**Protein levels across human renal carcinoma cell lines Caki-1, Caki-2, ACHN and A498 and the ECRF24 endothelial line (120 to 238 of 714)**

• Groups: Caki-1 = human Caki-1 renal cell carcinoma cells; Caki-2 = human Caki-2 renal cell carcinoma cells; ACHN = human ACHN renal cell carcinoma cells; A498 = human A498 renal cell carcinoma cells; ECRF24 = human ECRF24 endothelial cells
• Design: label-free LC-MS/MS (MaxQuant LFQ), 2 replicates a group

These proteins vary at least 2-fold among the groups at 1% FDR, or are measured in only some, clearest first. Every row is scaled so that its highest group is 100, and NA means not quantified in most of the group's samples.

| gene | protein | Caki-1 | Caki-2 | ACHN | A498 | ECRF24 |
| --- | --- | --- | --- | --- | --- | --- |
| ITGB3 | Integrin beta-3 | 11 | 100 | 6 | 99 | 19 |
| MRI1 | Methylthioribose-1-phosphate isomerase | NA | 100 | 11 | 16 | 11 |
| NRP1 | Neuropilin-1 | 52 | 13 | 11 | 100 | 30 |
| EZR | Ezrin | 87 | 33 | 100 | 25 | 14 |
| ADAM10 | Disintegrin and metalloproteinase domain-containing protein 10 | 9 | 26 | 64 | 100 | 43 |
| MGST1 | Microsomal glutathione S-transferase 1 | 18 | 52 | 34 | 100 | 12 |
| NUMA1 | Nuclear mitotic apparatus protein 1 | 77 | 41 | 98 | 11 | 100 |
| ERBIN | Erbin | 13 | 10 | 100 | 62 | NA |
| NDRG1 | Protein NDRG1 | NA | 14 | 7 | 100 | 22 |
| PPM1F | Protein phosphatase 1F | 15 | 19 | 8 | 27 | 100 |
| MTHFD1L | Monofunctional C1-tetrahydrofolate synthase, mitochondrial | 100 | 13 | 81 | 9 | 74 |
| NPEPL1 | Probable aminopeptidase NPEPL1 | 7 | 100 | NA | 46 | 41 |
| FAT1 | Protocadherin Fat 1 | NA | 100 | 8 | 83 | NA |
| LAMC1 | Laminin subunit gamma-1 | 100 | 64 | 57 | 21 | 22 |
| ITGA3 | Integrin alpha-3 | 41 | 65 | 100 | 72 | 13 |
| STOM | Stomatin | 14 | 16 | NA | 100 | 42 |
| GSDME | Gasdermin-E | 20 | 9 | 100 | 14 | NA |
| MGLL | Monoglyceride lipase | 7 | 36 | 34 | 100 | NA |
| GTF2F1 | General transcription factor IIF subunit 1 | 100 | 8 | 29 | 50 | 7 |
| ECI2 | Enoyl-CoA delta isomerase 2 | 14 | 6 | 15 | NA | 100 |
| TP53I3 | Quinone oxidoreductase PIG3 | NA | 100 | 14 | 8 | NA |
| PBK | Lymphokine-activated killer T-cell-originated protein kinase | 63 | 100 | 97 | 91 | 14 |
| NEDD4 | E3 ubiquitin-protein ligase NEDD4 | 28 | 14 | 68 | 61 | 100 |
| FLNB | Filamin-B | 18 | 31 | 44 | 25 | 100 |
| ISOC2 | Isochorismatase domain-containing protein 2 | 22 | 41 | 19 | 100 | 14 |
| PRKAR2A | cAMP-dependent protein kinase type II-alpha regulatory subunit | 18 | 26 | 22 | 8 | 100 |
| SNAP23 | Synaptosomal-associated protein 23 | 26 | 13 | 27 | 23 | 100 |
| PLCB4 | 1-phosphatidylinositol 4,5-bisphosphate phosphodiesterase beta-4 | 12 | NA | 100 | NA | NA |
| CPNE3/CPNE5/CPNE2/… | Copine-3 | 62 | 18 | 47 | 100 | 64 |
| HMGA1 | High mobility group protein HMG-I/HMG-Y | 40 | 68 | 26 | 17 | 100 |
| CD2AP | CD2-associated protein | 85 | 83 | 100 | 20 | 23 |
| SCRN1 | Secernin-1 | 74 | 14 | 100 | NA | 89 |
| MYO1B/MYO1A | Unconventional myosin-Ib | 25 | 35 | 100 | 55 | 15 |
| PDP1 | [Pyruvate dehydrogenase [acetyl-transferring]]-phosphatase 1, mitochondrial | 70 | 20 | 12 | 33 | 100 |
| MYH9/ACIN1/MYH4/… | Myosin-9 | 23 | 100 | 90 | 80 | 37 |
| RASA1 | Ras GTPase-activating protein 1 | NA | NA | 100 | 8 | NA |
| CBR3 | Carbonyl reductase [NADPH] 3 | 13 | 100 | 45 | 100 | 40 |
| ANXA4 | Annexin A4 | 37 | 79 | 39 | 100 | 20 |
| ADGRE5 | Adhesion G protein-coupled receptor E5 | 22 | 98 | 13 | 100 | NA |
| CD109 | CD109 antigen | 27 | 53 | 17 | 100 | 30 |
| HDDC2 | 5'-deoxynucleotidase HDDC2 | 40 | 100 | 37 | 33 | 14 |
| MFGE8 | Lactadherin | 10 | 100 | NA | 62 | NA |
| PALLD | Palladin | 19 | 100 | 27 | 45 | NA |
| KRT18/KRT35 | Keratin, type I cytoskeletal 18 | 65 | 19 | 100 | 83 | 63 |
| EDIL3 | EGF-like repeat and discoidin I-like domain-containing protein 3 | 10 | 27 | 16 | NA | 100 |
| PPP1R12A/PPP1R12B | Protein phosphatase 1 regulatory subunit 12A | 58 | 83 | 100 | 17 | 43 |
| TRIOBP | TRIO and F-actin-binding protein | NA | 100 | NA | 37 | 10 |
| NT5E | 5'-nucleotidase | 67 | 100 | 28 | NA | 11 |
| PSAT1 | Phosphoserine aminotransferase | 38 | 50 | 100 | 58 | 17 |
| ARHGAP1 | Rho GTPase-activating protein 1 | 68 | 49 | 50 | 100 | 21 |
| FAH | Fumarylacetoacetase | 15 | 94 | 17 | 100 | 14 |
| PSME1 | Proteasome activator complex subunit 1 | 71 | 95 | 100 | 64 | 9 |
| HLA-A | HLA class I histocompatibility antigen, A alpha chain | 17 | 37 | 39 | 100 | 13 |
| PLAA | Phospholipase A-2-activating protein | 15 | 23 | 22 | 100 | 34 |
| AK4 | Adenylate kinase 4, mitochondrial | 52 | 100 | 63 | 15 | 17 |
| LPP | Lipoma-preferred partner | 100 | 17 | 80 | 68 | 38 |
| CSRP2 | Cysteine and glycine-rich protein 2 | 21 | 40 | 100 | 10 | 21 |
| TXNRD1 | Thioredoxin reductase 1, cytoplasmic | 16 | 82 | 26 | 100 | 42 |
| CUL1 | Cullin-1 | 79 | 91 | 100 | 88 | 15 |
| PITRM1 | Presequence protease, mitochondrial | 22 | 100 | 20 | 33 | 46 |
| RACGAP1 | Rac GTPase-activating protein 1 | 88 | 72 | 100 | 82 | 13 |
| CA2 | Carbonic anhydrase 2 | 14 | 100 | NA | 87 | NA |
| HLA-B | HLA class I histocompatibility antigen, B alpha chain | 10 | 12 | 93 | 100 | 17 |
| SEPTIN9 | Septin-9 | 83 | 90 | 100 | 91 | 18 |
| GAPVD1 | GTPase-activating protein and VPS9 domain-containing protein 1 | 18 | 56 | 39 | 100 | 85 |
| PLAUR | Urokinase plasminogen activator surface receptor | 33 | 23 | 18 | 14 | 100 |
| OGDH/OGDHL | 2-oxoglutarate dehydrogenase complex component E1 | 44 | 100 | 58 | 56 | 14 |
| L1CAM | Neural cell adhesion molecule L1 | 100 | 38 | 59 | 11 | NA |
| PACSIN2 | Protein kinase C and casein kinase substrate in neurons protein 2 | 26 | 100 | 44 | 48 | 15 |
| RBBP9 | Serine hydrolase RBBP9 | 15 | 65 | 47 | 100 | 52 |
| PAWR | PRKC apoptosis WT1 regulator protein | 40 | 80 | 100 | 24 | 18 |
| ARL3 | ADP-ribosylation factor-like protein 3 | 100 | 82 | 62 | 30 | 20 |
| TXNDC5 | Thioredoxin domain-containing protein 5 | 24 | 30 | 22 | 20 | 100 |
| CTNNB1 | Catenin beta-1 | 14 | 25 | 69 | 100 | 78 |
| PDXK | Pyridoxal kinase | 27 | 100 | 60 | 88 | 16 |
| PTER | N-acetyltaurine hydrolase | 100 | 52 | 56 | 14 | NA |
| SIPA1L3 | Signal-induced proliferation-associated 1-like protein 3 | NA | 100 | 12 | 9 | NA |
| PSPH | Phosphoserine phosphatase | 67 | 68 | 54 | 100 | 18 |
| CRYZ | Quinone oxidoreductase | 40 | 48 | 85 | 100 | 18 |
| WASHC2A | WASH complex subunit 2A | 28 | 14 | 100 | 42 | 40 |
| MPST | 3-mercaptopyruvate sulfurtransferase | 29 | 100 | 39 | 28 | 13 |
| CDH2/CDH4 | Cadherin-2 | 14 | 48 | 49 | 100 | 23 |
| NRP2 | Neuropilin-2 | NA | 11 | 10 | 100 | NA |
| PHGDH | D-3-phosphoglycerate dehydrogenase | 62 | 19 | 67 | 100 | 16 |
| H1-5 | Histone H1.5 | 86 | 22 | NA | NA | 100 |
| OCIAD2 | OCIA domain-containing protein 2 | 44 | 100 | 95 | 100 | 17 |
| PRKCI | Protein kinase C iota type | 55 | 100 | 38 | 24 | 9 |
| TPM1 | Tropomyosin alpha-1 chain | 47 | 12 | 100 | 55 | 15 |
| TTYH3 | Protein tweety homolog 3 | 22 | 69 | 59 | 100 | 16 |
| IL18 | Interleukin-18 | 13 | 100 | 24 | 26 | NA |
| DNAJB4 | DnaJ homolog subfamily B member 4 | 13 | 23 | 58 | 64 | 100 |
| ECE1 | Endothelin-converting enzyme 1 | 17 | 54 | 32 | 40 | 100 |
| STMN1 | Stathmin | 100 | 45 | 62 | 24 | 98 |
| STK24 | Serine/threonine-protein kinase 24 | 100 | 85 | 60 | 57 | 17 |
| DSTN | Destrin | 26 | 90 | 44 | 98 | 100 |
| HPCAL1/HPCA | Hippocalcin-like protein 1 | 28 | 52 | 20 | 100 | 18 |
| HSPA1B/HSPA1A | Heat shock 70 kDa protein 1B | 95 | 80 | 23 | 100 | 88 |
| CYRIA | CYFIP-related Rac1 interactor A | 25 | 12 | 100 | 24 | 14 |
| CARS1 | Cysteine--tRNA ligase, cytoplasmic | 65 | 17 | 17 | 100 | 100 |
| SEPTIN8 | Septin-8 | 100 | 62 | 100 | 83 | 20 |
| TRIM16/TRIM16L | Tripartite motif-containing protein 16 | NA | 51 | 17 | 100 | NA |
| NCEH1 | Neutral cholesterol ester hydrolase 1 | 52 | 88 | 50 | 100 | 18 |
| LGALS3 | Galectin-3 | 26 | 84 | 41 | 100 | 18 |
| CRKL | Crk-like protein | 42 | 100 | 54 | 45 | 14 |
| AHCYL1/AHCYL2 | S-adenosylhomocysteine hydrolase-like protein 1 | 22 | 26 | 23 | 100 | 24 |
| GTF2I/GTF2IRD2/GTF2IRD2B | General transcription factor II-I | 21 | 48 | 100 | 41 | 34 |
| HEATR1 | HEAT repeat-containing protein 1 | 92 | 13 | 100 | 53 | 58 |
| CISD1 | CDGSH iron-sulfur domain-containing protein 1 | 24 | 60 | 19 | 15 | 100 |
| SYAP1 | Synapse-associated protein 1 | 37 | 74 | 18 | 100 | 26 |
| PGK1/PGK2 | Phosphoglycerate kinase 1 | 60 | 100 | 28 | 63 | 44 |
| CDK4 | Cyclin-dependent kinase 4 | 27 | 19 | 36 | 12 | 100 |
| ARHGEF1 | Rho guanine nucleotide exchange factor 1 | 100 | 33 | 57 | 14 | 87 |
| UMPS | Uridine 5'-monophosphate synthase | 100 | 18 | 78 | 89 | 74 |
| SMTN | Smoothelin | NA | NA | 100 | 15 | NA |
| DNM2 | Dynamin-2 | 44 | 100 | 27 | 92 | 65 |
| PGM1 | Phosphoglucomutase-1 | 100 | 62 | 78 | 72 | 15 |
| MYL12A/MYL12B | Myosin regulatory light chain 12A | 23 | 100 | 93 | 78 | 34 |
| ITGAV | Integrin alpha-V | 30 | 49 | 29 | 100 | 18 |
| TKT | Transketolase | 30 | 100 | 42 | 83 | 43 |